## Mouse urine proteome before and during eight weeks of hormone pellet treatment

Male mice were implanted with slow-release steroid hormone pellets, testosterone with estradiol in this model, which enlarge the prostate and cause bladder outlet obstruction resembling benign prostatic hyperplasia. The same animals' urine was collected in metabolic cages before implantation and at 2, 4 and 8 weeks, so the profile follows the onset and progression of urinary dysfunction.

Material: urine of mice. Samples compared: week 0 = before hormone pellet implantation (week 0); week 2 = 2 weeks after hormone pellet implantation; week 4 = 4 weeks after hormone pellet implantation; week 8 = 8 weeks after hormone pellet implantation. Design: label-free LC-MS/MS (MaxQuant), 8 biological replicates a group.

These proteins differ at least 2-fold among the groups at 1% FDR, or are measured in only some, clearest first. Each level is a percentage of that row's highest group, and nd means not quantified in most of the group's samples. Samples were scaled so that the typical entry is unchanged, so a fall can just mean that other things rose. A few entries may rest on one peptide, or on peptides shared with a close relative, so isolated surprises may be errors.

gene	week 0	week 2	week 4	week 8
Ly6a	100	6	7	60
Mup20	100	42	19	14
Sod3	20	71	100	52
Mup17	100	60	31	22
Mup3	100	36	24	22
Ly6d	100	25	32	80
Amy2a5	100	96	51	17
Mup4	18	89	72	100
Scgb2b2	8	11	19	100
Tf	23	68	100	68
Galns	22	63	75	100
Ace	26	63	100	72
Cfd	100	45	62	9
Klk1	100	36	34	59
Mup1	75	100	40	41
Mup2	100	56	38	39
Mup6	100	62	34	58
Ptgds	100	64	41	35
Cdh1	75	100	65	36
Obp1a	31	100	72	32
Sod1	32	77	68	100
Umod	100	50	77	86
Obp2a	37	100	45	71
Spink1	35	94	100	50
Napsa	100	59	43	43
Galnt7	51	100	72	45
Tff2	41	89	92	100
Wfdc2	100	42	66	46

Several major urinary proteins (Mup2, Mup3, Mup17, Mup20) are highest before treatment and fall over time, consistent with hormonal control of these liver-made, sex-biased proteins; Mup4 is the exception and peaks at week 8. Extracellular superoxide dismutase (Sod3), serotransferrin and angiotensin-converting enzyme peak at week 4, and secretoglobin Scgb2b2 peaks at week 8. There were no untreated time-matched controls, so ageing and repeated cage housing cannot be fully separated from the hormone effect.